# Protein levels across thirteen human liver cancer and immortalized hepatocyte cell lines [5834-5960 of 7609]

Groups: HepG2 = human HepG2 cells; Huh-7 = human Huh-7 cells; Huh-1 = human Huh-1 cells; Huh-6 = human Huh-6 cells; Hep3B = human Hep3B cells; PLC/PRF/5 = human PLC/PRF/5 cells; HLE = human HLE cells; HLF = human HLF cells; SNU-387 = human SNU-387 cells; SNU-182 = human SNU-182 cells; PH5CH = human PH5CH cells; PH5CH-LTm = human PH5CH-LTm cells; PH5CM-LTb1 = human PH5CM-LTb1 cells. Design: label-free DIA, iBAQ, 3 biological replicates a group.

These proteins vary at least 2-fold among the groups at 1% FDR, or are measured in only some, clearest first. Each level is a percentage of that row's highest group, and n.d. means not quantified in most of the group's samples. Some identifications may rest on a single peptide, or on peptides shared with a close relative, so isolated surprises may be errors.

| gene | protein id | protein name | HepG2 | Huh-7 | Huh-1 | Huh-6 | Hep3B | PLC/PRF/5 | HLE | HLF | SNU-387 | SNU-182 | PH5CH | PH5CH-LTm | PH5CM-LTb1 |
| --- | --- | --- | --- | --- | --- | --- | --- | --- | --- | --- | --- | --- | --- | --- | --- |
| NOP56 | O00567 | Nucleolar protein 56 | 94 | 58 | 68 | 100 | 56 | 44 | 69 | 56 | 43 | 50 | 49 | 47 | 64 |
| ZMYND11 | Q15326 | Zinc finger MYND domain-containing protein 11 | 46 | 58 | 65 | 27 | 45 | 45 | 75 | 90 | 100 | 36 | 79 | 35 | 35 |
| COX6A1 | P12074 | Cytochrome c oxidase subunit 6A1, mitochondrial | 100 | n.d. | 58 | 52 | 8 | 100 | n.d. | n.d. | n.d. | 19 | n.d. | n.d. | n.d. |
| UQCRB | P14927 | Cytochrome b-c1 complex subunit 7 | 99 | 58 | 100 | 58 | 23 | 53 | 98 | 52 | 53 | 90 | 91 | 58 | 52 |
| TRIM60 | Q495X7 | Tripartite motif-containing protein 60 | 33 | 17 | 4 | 38 | 13 | 27 | n.d. | 52 | n.d. | 100 | 16 | 94 | 17 |
| TTI1 | O43156 | TELO2-interacting protein 1 homolog | 61 | 51 | 48 | 52 | 77 | 50 | 87 | 100 | 33 | 64 | 74 | 74 | 72 |
| CLCC1 | Q96S66 | Chloride channel CLIC-like protein 1 | 44 | 69 | 48 | 37 | 35 | 40 | 64 | 61 | 100 | 60 | 38 | 55 | 53 |
| EFCAB14 | O75071 | EF-hand calcium-binding domain-containing protein 14 | n.d. | 56 | 60 | 58 | 15 | 100 | 58 | 43 | 51 | 30 | 60 | 59 | 85 |
| FLOT1 | O75955 | Flotillin-1 | 49 | 75 | 58 | 47 | 83 | 50 | 40 | 60 | 100 | 22 | 61 | 58 | 54 |
| EIF2S3 | P41091 | Eukaryotic translation initiation factor 2 subunit 3 | 49 | 49 | 64 | 66 | 50 | 100 | 72 | 69 | 51 | 83 | 68 | 61 | 72 |
| FANCD2 | Q9BXW9 | Fanconi anemia group D2 protein | 21 | 100 | 82 | 96 | 89 | 52 | 50 | 60 | 44 | 40 | 60 | 56 | 83 |
| ZNF883 | P0CG24 | Zinc finger protein 883 | 57 | 100 | 97 | 50 | 85 | 53 | 57 | 93 | 10 | 47 | 41 | 56 | 68 |
| RAB14 | P61106 | Ras-related protein Rab-14 | 71 | 95 | 93 | 100 | 83 | 67 | 47 | 50 | 88 | 92 | 66 | 59 | 67 |
| DNA2 | P51530 | DNA replication ATP-dependent helicase/nuclease DNA2 | n.d. | 40 | 65 | 75 | 17 | 34 | 100 | 56 | n.d. | 5 | 30 | 24 | 49 |
| ITGAE | P38570 | Integrin alpha-E | 100 | 40 | 41 | 44 | 36 | 48 | 25 | 31 | 26 | 34 | 31 | 37 | 40 |
| HSPA1L | P34931 | Heat shock 70 kDa protein 1-like | 44 | 44 | 37 | 28 | 22 | 44 | 50 | 49 | n.d. | 32 | 100 | 85 | 45 |
| NEGR1 | Q7Z3B1 | Neuronal growth regulator 1 | 27 | 20 | 64 | 42 | 11 | 23 | 100 | 93 | 49 | 57 | 4 | 8 | n.d. |
| MGAT4B | Q9UQ53 | Alpha-1,3-mannosyl-glycoprotein 4-beta-N-acetylglucosaminyltransferase B | 45 | 21 | 55 | 32 | 27 | 20 | 39 | 36 | 100 | 31 | 42 | 23 | 45 |
| PIK3R2 | O00459 | Phosphatidylinositol 3-kinase regulatory subunit beta | 51 | 79 | 31 | 24 | 100 | 61 | 46 | 50 | 49 | 65 | 91 | 49 | 33 |
| WDSUB1 | Q8N9V3 | WD repeat, SAM and U-box domain-containing protein 1 | 49 | n.d. | 41 | 35 | 61 | 98 | 59 | 31 | 38 | 100 | 13 | n.d. | n.d. |
| CUL1 | Q13616 | Cullin-1 | 60 | 66 | 92 | 77 | 57 | 100 | 45 | 45 | 59 | 76 | 51 | 54 | 51 |
| UCHL5 | Q9Y5K5 | Ubiquitin carboxyl-terminal hydrolase isozyme L5 | 55 | 43 | 53 | 82 | 72 | 100 | 49 | 64 | 64 | 77 | 66 | 73 | 71 |
| PAFAH1B3 | Q15102 | Platelet-activating factor acetylhydrolase IB subunit alpha1 | 44 | 90 | 73 | 40 | 74 | 86 | 100 | 93 | 85 | 72 | 59 | 67 | 46 |
| INPP5B | P32019 | Type II inositol 1,4,5-trisphosphate 5-phosphatase | 20 | 17 | 25 | 42 | 25 | 17 | 31 | 18 | 40 | 23 | 39 | 97 | 100 |
| EIF3D | O15371 | Eukaryotic translation initiation factor 3 subunit D | 61 | 59 | 100 | 77 | 59 | 69 | 74 | 74 | 44 | 55 | 60 | 51 | 48 |
| NR4A2 | P43354 | Nuclear receptor subfamily 4 group A member 2 | n.d. | 11 | n.d. | n.d. | n.d. | 100 | n.d. | n.d. | n.d. | n.d. | n.d. | n.d. | n.d. |
| EP300 | Q09472 | Histone acetyltransferase p300 | 65 | 89 | 71 | 94 | 100 | 57 | 60 | 61 | 51 | 23 | 80 | 58 | 68 |
| CCDC134 | Q9H6E4 | Coiled-coil domain-containing protein 134 | 54 | 68 | 32 | 80 | 100 | 37 | 46 | 36 | 27 | 22 | 58 | 68 | 65 |
| CFL1 | P23528 | Cofilin-1 | 43 | 64 | 68 | 56 | 73 | 66 | 87 | 86 | 75 | 60 | 89 | 96 | 100 |
| SETD3 | Q86TU7 | Actin-histidine N-methyltransferase | 65 | 51 | 71 | 75 | 47 | 100 | 49 | 50 | 48 | 95 | 47 | 42 | 63 |
| SPG21 | Q9NZD8 | Maspardin | 57 | 34 | 72 | 69 | 51 | 100 | 74 | 84 | 35 | 60 | 53 | 55 | 61 |
| USP25 | Q9UHP3 | Ubiquitin carboxyl-terminal hydrolase 25 | 33 | 45 | 45 | 67 | 82 | 100 | 72 | 75 | 23 | 85 | 49 | 45 | 42 |
| NCBP3 | Q53F19 | Nuclear cap-binding protein subunit 3 | 69 | 51 | 64 | 64 | 65 | 40 | 51 | 50 | 50 | 44 | 77 | 90 | 100 |
| PSEN2 | P49810 | Presenilin-2 | 12 | n.d. | 36 | 72 | 35 | 100 | 17 | n.d. | n.d. | 56 | 18 | 31 | n.d. |
| BBS7 | Q8IWZ6 | BBSome complex member BBS7 | 42 | 9 | n.d. | 9 | n.d. | 8 | 52 | 56 | 32 | 100 | 9 | n.d. | n.d. |
| PPP2R1A | P30153 | Serine/threonine-protein phosphatase 2A 65 kDa regulatory subunit A alpha isoform | 49 | 52 | 48 | 44 | 74 | 59 | 100 | 80 | 86 | 70 | 74 | 74 | 66 |
| TAX1BP1 | Q86VP1 | Tax1-binding protein 1 | 39 | 55 | 80 | 100 | 53 | 45 | 30 | 44 | 34 | 76 | 47 | 41 | 35 |
| MANEA | Q5SRI9 | Glycoprotein endo-alpha-1,2-mannosidase | 53 | 48 | 74 | 22 | 16 | 100 | 31 | 47 | 52 | n.d. | 17 | n.d. | n.d. |
| VDAC1 | P21796 | Non-selective voltage-gated ion channel VDAC1 | 84 | 51 | 100 | 41 | 41 | 65 | 86 | 59 | 74 | 79 | 45 | 62 | 72 |
| IPMK | Q8NFU5 | Inositol polyphosphate multikinase | 23 | 84 | 67 | n.d. | 15 | 51 | 57 | 65 | 23 | n.d. | 54 | 100 | 88 |
| TMCC1 | O94876 | Transmembrane and coiled-coil domains protein 1 | 22 | 36 | 19 | 53 | 31 | 16 | n.d. | 13 | 52 | 100 | 17 | n.d. | n.d. |
| MKLN1 | Q9UL63 | Muskelin | 54 | 99 | 50 | 100 | 56 | 74 | 82 | 80 | 36 | 33 | 89 | 63 | 58 |
| DKC1 | O60832 | H/ACA ribonucleoprotein complex subunit DKC1 | 96 | 73 | 100 | 72 | 86 | 61 | 77 | 59 | 54 | 39 | 54 | 55 | 57 |
| SLC6A19 | Q695T7 | Sodium-dependent neutral amino acid transporter B(0)AT1 | n.d. | 100 | 18 | n.d. | 64 | n.d. | n.d. | n.d. | n.d. | n.d. | n.d. | n.d. | n.d. |
| TRIR | Q9BQ61 | Telomerase RNA component interacting RNase | 28 | 78 | 13 | 16 | 89 | 19 | 29 | 24 | 49 | 57 | 100 | 51 | 53 |
| RFTN2 | Q52LD8 | Raftlin-2 | 48 | 100 | n.d. | 42 | n.d. | n.d. | 6 | 38 | n.d. | n.d. | n.d. | n.d. | n.d. |
| MASTL | Q96GX5 | Serine/threonine-protein kinase greatwall | 23 | 67 | 63 | 100 | 43 | 78 | 97 | 94 | 57 | 27 | 79 | 50 | 41 |
| IPO11 | Q9UI26 | Importin-11 | 35 | 21 | 98 | 27 | 39 | 31 | 91 | 100 | 21 | 59 | 39 | 44 | 41 |
| BLOC1S3 | Q6QNY0 | Biogenesis of lysosome-related organelles complex 1 subunit 3 | 38 | 48 | 65 | 23 | 100 | 73 | 91 | 49 | 100 | 63 | 84 | 95 | 84 |
| ITGB2 | P05107 | Integrin beta-2 | 11 | n.d. | n.d. | 100 | n.d. | n.d. | n.d. | n.d. | n.d. | n.d. | n.d. | n.d. | n.d. |
| CPSF1 | Q10570 | Cleavage and polyadenylation specificity factor subunit 1 | 79 | 100 | 59 | 77 | 75 | 57 | 46 | 48 | 50 | 56 | 51 | 58 | 60 |
| RALB | P11234 | Ras-related protein Ral-B | 76 | 62 | 76 | 82 | 66 | 74 | 66 | 70 | 100 | 92 | 77 | 47 | 51 |
| BORCS5 | Q969J3 | BLOC-1-related complex subunit 5 | 28 | 62 | 28 | 64 | 69 | 100 | 78 | 73 | 73 | 28 | 91 | 80 | 92 |
| SLFN13 | Q68D06 | Schlafen family member 13 | n.d. | n.d. | 100 | n.d. | n.d. | n.d. | 6 | n.d. | n.d. | n.d. | n.d. | n.d. | n.d. |
| NRK | Q7Z2Y5 | Nik-related protein kinase | n.d. | n.d. | n.d. | n.d. | n.d. | n.d. | n.d. | n.d. | n.d. | 100 | 90 | 30 | n.d. |
| SETD1B | Q9UPS6 | Histone-lysine N-methyltransferase SETD1B | 27 | 47 | 100 | 51 | 49 | 30 | 12 | 22 | 52 | 58 | 18 | 18 | 17 |
| BRI3BP | Q8WY22 | BRI3-binding protein | 54 | 26 | 35 | 41 | 75 | 100 | 32 | 39 | 58 | 29 | 58 | 46 | 55 |
| ZNF318 | Q5VUA4 | Zinc finger protein 318 | 100 | 31 | 60 | 23 | 68 | 78 | 74 | 71 | 72 | 48 | 77 | 66 | 53 |
| COQ9 | O75208 | Ubiquinone biosynthesis protein COQ9, mitochondrial | 71 | 18 | 70 | 18 | 38 | 32 | 100 | 42 | 20 | 78 | 35 | 23 | 24 |
| TTF1 | Q15361 | Transcription termination factor 1 | 41 | 100 | 39 | 34 | 43 | 27 | 31 | 33 | 6 | 27 | 44 | 41 | 57 |
| TNK1 | Q13470 | Non-receptor tyrosine-protein kinase TNK1 | 24 | 18 | 65 | 100 | 71 | n.d. | n.d. | n.d. | 40 | 38 | 60 | n.d. | n.d. |
| PPIAL4C | A0A0B4J2A2 | Peptidyl-prolyl cis-trans isomerase A-like 4C | 32 | 36 | 70 | 49 | 100 | 69 | 70 | 53 | 65 | 46 | 61 | 58 | 50 |
| RIOX1 | Q9H6W3 | Ribosomal oxygenase 1 | 86 | 27 | 58 | n.d. | 62 | 68 | 100 | 72 | 57 | 94 | 89 | 59 | 55 |
| DCAF16 | Q9NXF7 | DDB1- and CUL4-associated factor 16 | 82 | 71 | 19 | 25 | 89 | 52 | 87 | 79 | 58 | 44 | 76 | 100 | 97 |
| POMGNT2 | Q8NAT1 | Protein O-linked-mannose beta-1,4-N-acetylglucosaminyltransferase 2 | 63 | 70 | 60 | 86 | 64 | 100 | 46 | 39 | n.d. | 48 | 26 | n.d. | n.d. |
| SS18 | Q15532 | Protein SSXT | 12 | 35 | 11 | 14 | 30 | n.d. | 76 | 46 | 20 | 33 | 100 | 39 | 10 |
| CANT1 | Q8WVQ1 | Soluble calcium-activated nucleotidase 1 | 48 | 40 | 30 | 33 | 52 | 100 | 69 | 31 | 72 | 52 | 47 | 32 | 26 |
| IPO7 | O95373 | Importin-7 | 39 | 40 | 61 | 47 | 70 | 44 | 80 | 100 | 44 | 56 | 58 | 58 | 72 |
| RNF220 | Q5VTB9 | E3 ubiquitin-protein ligase RNF220 | 64 | 32 | 59 | 41 | 41 | 26 | 54 | 51 | 63 | 46 | 71 | 100 | 85 |
| RER1 | O15258 | Protein RER1 | 53 | 42 | 46 | 100 | 55 | 86 | 54 | 59 | 76 | 67 | 42 | 39 | 41 |
| MRPS22 | P82650 | Small ribosomal subunit protein mS22 | 100 | 48 | 79 | 70 | 47 | 58 | 55 | 53 | 48 | 64 | 72 | 68 | 77 |
| SLC22A3 | O75751 | Solute carrier family 22 member 3 | 100 | n.d. | 18 | n.d. | n.d. | n.d. | n.d. | n.d. | 60 | n.d. | n.d. | n.d. | n.d. |
| DNAJC5 | Q9H3Z4 | DnaJ homolog subfamily C member 5 | 82 | 44 | 49 | 79 | 27 | 43 | 33 | 22 | 100 | 67 | 30 | 12 | 57 |
| MLF2 | Q15773 | Myeloid leukemia factor 2 | 46 | 86 | 96 | 100 | 49 | 74 | 83 | 71 | 35 | 44 | 92 | 77 | 57 |
| GPN3 | Q9UHW5 | GPN-loop GTPase 3 | 36 | 42 | 51 | 57 | 63 | 40 | 100 | 77 | 25 | 58 | 58 | 60 | 53 |
| CLP1 | Q92989 | Polyribonucleotide 5'-hydroxyl-kinase Clp1 | 52 | 100 | 67 | 71 | 93 | 76 | 74 | 63 | 32 | 55 | 54 | 52 | 64 |
| VPS26A | O75436 | Vacuolar protein sorting-associated protein 26A | 76 | 55 | 79 | 50 | 49 | 88 | 99 | 99 | 100 | 69 | 74 | 76 | 85 |
| TRIM58 | Q8NG06 | E3 ubiquitin-protein ligase TRIM58 | n.d. | n.d. | 8 | n.d. | n.d. | n.d. | n.d. | 100 | n.d. | n.d. | n.d. | n.d. | n.d. |
| NDUFB3 | O43676 | NADH dehydrogenase [ubiquinone] 1 beta subcomplex subunit 3 | 100 | 40 | 48 | 49 | 48 | 41 | 40 | 32 | 74 | 34 | 49 | 50 | 42 |
| SLC25A16 | P16260 | Solute carrier family 25 member 16 | 14 | 39 | 83 | 100 | 9 | 18 | 77 | 51 | 9 | 32 | 32 | n.d. | n.d. |
| DDHD1 | Q8NEL9 | Phospholipase DDHD1 | 90 | 65 | 89 | 24 | 47 | 53 | 49 | 59 | 24 | 100 | 46 | n.d. | 62 |
| PIH1D1 | Q9NWS0 | PIH1 domain-containing protein 1 | 42 | 100 | 67 | 68 | 64 | 54 | 93 | 83 | 32 | 86 | 81 | 51 | 53 |
| TUBGCP3 | Q96CW5 | Gamma-tubulin complex component 3 | 36 | 41 | 24 | 34 | 42 | 43 | 15 | 44 | 100 | 54 | 56 | 59 | 66 |
| BRD9 | Q9H8M2 | Bromodomain-containing protein 9 | 50 | 51 | 45 | 43 | 32 | 12 | 17 | 26 | 21 | 68 | 100 | 16 | 10 |
| EZH2 | Q15910 | Histone-lysine N-methyltransferase EZH2 | 50 | 66 | 71 | 86 | 71 | 59 | 74 | 100 | 29 | 38 | 63 | 74 | 68 |
| NBR1 | Q14596 | Next to BRCA1 gene 1 protein | 28 | 35 | 40 | 8 | 33 | 67 | 42 | 43 | 49 | 17 | 32 | 74 | 100 |
| USP11 | P51784 | Ubiquitin carboxyl-terminal hydrolase 11 | 96 | 100 | 77 | 49 | 46 | 55 | 35 | 44 | 69 | 82 | 52 | 49 | 44 |
| CD2AP | Q9Y5K6 | CD2-associated protein | 54 | 49 | 69 | 46 | 64 | 84 | 94 | 100 | 83 | 62 | 71 | 66 | 63 |
| NME2P1 | O60361 | Putative nucleoside diphosphate kinase | 77 | 47 | 79 | 53 | 24 | 100 | 20 | 46 | 6 | 18 | 33 | n.d. | n.d. |
| RFTN1 | Q14699 | Raftlin | 9 | 9 | 17 | 9 | 12 | 12 | 55 | 40 | 100 | 100 | 44 | 30 | 35 |
| C11orf52 | Q96A22 | Uncharacterized protein C11orf52 | 24 | 18 | 100 | 32 | 16 | 77 | n.d. | n.d. | n.d. | n.d. | n.d. | n.d. | n.d. |
| TSG101 | Q99816 | Tumor susceptibility gene 101 protein | 36 | 63 | 33 | 42 | 69 | 39 | 71 | 59 | 100 | 86 | 55 | 60 | 67 |
| KDM5C | P41229 | Lysine-specific demethylase 5C | 55 | 100 | 49 | 51 | 23 | 51 | 62 | 68 | 72 | 71 | 58 | 63 | 66 |
| KDM1A | O60341 | Lysine-specific histone demethylase 1A | 100 | 95 | 86 | 97 | 79 | 62 | 76 | 76 | 42 | 81 | 74 | 53 | 67 |
| WDR4 | P57081 | tRNA (guanine-N(7)-)-methyltransferase non-catalytic subunit WDR4 | 62 | 44 | 84 | 49 | 46 | 100 | 50 | 66 | 33 | 31 | 50 | 46 | 66 |
| SNAP25 | P60880 | Synaptosomal-associated protein 25 | n.d. | 17 | n.d. | n.d. | 100 | 29 | n.d. | n.d. | 32 | 29 | n.d. | 6 | n.d. |
| MCUB | Q9NWR8 | Calcium uniporter regulatory subunit MCUb, mitochondrial | n.d. | n.d. | 9 | n.d. | n.d. | 100 | 16 | 43 | 26 | 53 | 75 | 47 | 44 |
| DAD1 | P61803 | Dolichyl-diphosphooligosaccharide--protein glycosyltransferase subunit DAD1 | 83 | 78 | 43 | 68 | 65 | 82 | 50 | 49 | 100 | 56 | 37 | 51 | 51 |
| HNRNPAB | Q99729 | Heterogeneous nuclear ribonucleoprotein A/B | 46 | 74 | 70 | 100 | 31 | 45 | 58 | 59 | 29 | 97 | 49 | 64 | 59 |
| MED14 | O60244 | Mediator of RNA polymerase II transcription subunit 14 | 42 | 61 | 59 | 48 | 48 | 43 | 54 | 58 | 39 | 62 | 100 | 88 | 92 |
| NMNAT1 | Q9HAN9 | Nicotinamide/nicotinic acid mononucleotide adenylyltransferase 1 | 88 | 93 | 72 | 100 | 40 | 87 | 49 | 46 | 66 | 78 | 40 | 70 | 44 |
| ABCF3 | Q9NUQ8 | ATP-binding cassette sub-family F member 3 | 54 | 78 | 75 | 58 | 69 | 100 | 41 | 44 | 65 | 41 | 73 | 70 | 71 |
| PEX16 | Q9Y5Y5 | Peroxisomal membrane protein PEX16 | 45 | 40 | 78 | 46 | 90 | 75 | 55 | 53 | 100 | 32 | 26 | 28 | 27 |
| TMEM14C | Q9P0S9 | Transmembrane protein 14C | 59 | 27 | 58 | 43 | 64 | 100 | 36 | 42 | 49 | 57 | 56 | n.d. | 5 |
| RAB39B | Q96DA2 | Ras-related protein Rab-39B | n.d. | 11 | n.d. | 11 | n.d. | n.d. | 100 | 89 | n.d. | n.d. | 6 | n.d. | n.d. |
| RAD17 | O75943 | Cell cycle checkpoint protein RAD17 | 64 | 42 | 29 | 57 | 18 | 46 | 61 | 100 | 38 | 64 | 33 | 68 | 85 |
| NEDD1 | Q8NHV4 | Protein NEDD1 | 45 | 68 | 36 | 66 | 50 | 84 | 51 | 61 | 99 | 88 | 94 | 99 | 100 |
| GOLT1A | Q6ZVE7 | Vesicle transport protein GOT1A | 19 | n.d. | n.d. | 39 | 100 | 27 | n.d. | n.d. | n.d. | n.d. | n.d. | n.d. | n.d. |
| STYX | Q8WUJ0 | Serine/threonine/tyrosine-interacting protein | 60 | 89 | 100 | 43 | 44 | 16 | 31 | 63 | 28 | 36 | 43 | n.d. | 35 |
| VAV2 | P52735 | Guanine nucleotide exchange factor VAV2 | 73 | 100 | 87 | 87 | 96 | 90 | 75 | 63 | 35 | 85 | 79 | 46 | 40 |
| FRMD8 | Q9BZ67 | FERM domain-containing protein 8 | 58 | 42 | 48 | 63 | 100 | 91 | 71 | 62 | 63 | 25 | 46 | 30 | 24 |
| ISG15 | P05161 | Ubiquitin-like protein ISG15 | 31 | 100 | 40 | 95 | 61 | 58 | 31 | 43 | 29 | 38 | 36 | 29 | 27 |
| CNOT8 | Q9UFF9 | CCR4-NOT transcription complex subunit 8 | 29 | 88 | 70 | 76 | 54 | 54 | 70 | 62 | 40 | 100 | 46 | n.d. | 6 |
| CYP20A1 | Q6UW02 | Cytochrome P450 20A1 | 88 | 89 | 63 | 56 | 55 | 97 | 31 | 50 | 100 | 50 | 29 | 34 | 30 |
| GOT2 | P00505 | Aspartate aminotransferase, mitochondrial | 91 | 64 | 100 | 43 | 50 | 64 | 65 | 49 | 51 | 69 | 54 | 62 | 74 |
| RPP30 | P78346 | Ribonuclease P protein subunit p30 | 64 | 33 | 100 | 74 | 46 | 54 | 61 | 48 | 31 | 50 | 62 | 34 | 43 |
| GTSE1 | Q9NYZ3 | G2 and S phase-expressed protein 1 | 25 | 51 | 49 | 100 | 44 | 14 | 67 | 50 | 30 | 25 | 65 | 67 | 51 |
| ZNF384 | Q8TF68 | Zinc finger protein 384 | 47 | 44 | 87 | 70 | 71 | 45 | 100 | 59 | 32 | 20 | 80 | 46 | 60 |
| KLF3 | P57682 | Krueppel-like factor 3 | 87 | 50 | 37 | 63 | 100 | 62 | 31 | 19 | 35 | 37 | 39 | 42 | 56 |
| LARP4B | Q92615 | La-related protein 4B | 47 | 53 | 100 | 81 | 64 | 97 | 80 | 82 | 92 | 50 | 84 | 97 | 86 |
| OSTF1 | Q92882 | Osteoclast-stimulating factor 1 | 27 | 54 | 37 | 34 | 54 | 46 | 47 | 24 | 100 | 25 | 43 | 49 | 45 |
| ATOX1 | O00244 | Copper transport protein ATOX1 | 49 | 47 | 94 | 60 | 33 | 48 | 69 | 83 | 100 | 93 | 38 | 54 | 47 |
| PIKFYVE | Q9Y2I7 | 1-phosphatidylinositol 3-phosphate 5-kinase | 85 | 94 | 37 | 44 | 49 | 100 | 49 | 70 | 81 | 97 | 72 | 27 | 15 |
| PUS3 | Q9BZE2 | tRNA pseudouridine(38/39) synthase | 54 | 66 | 87 | 100 | 61 | 82 | 84 | 68 | n.d. | 44 | 37 | 36 | 36 |
| NFYA | P23511 | Nuclear transcription factor Y subunit alpha | 49 | 50 | 44 | 38 | 100 | 27 | 46 | 46 | 37 | 44 | 77 | 44 | 36 |
| ZFP91 | Q96JP5 | E3 ubiquitin-protein ligase ZFP91 | 27 | 31 | 43 | 23 | 50 | 56 | 56 | 35 | 52 | 41 | 64 | 98 | 100 |
| SH3TC1 | Q8TE82 | SH3 domain and tetratricopeptide repeat-containing protein 1 | 36 | 100 | 44 | n.d. | 98 | 37 | 18 | n.d. | 5 | 35 | 35 | n.d. | n.d. |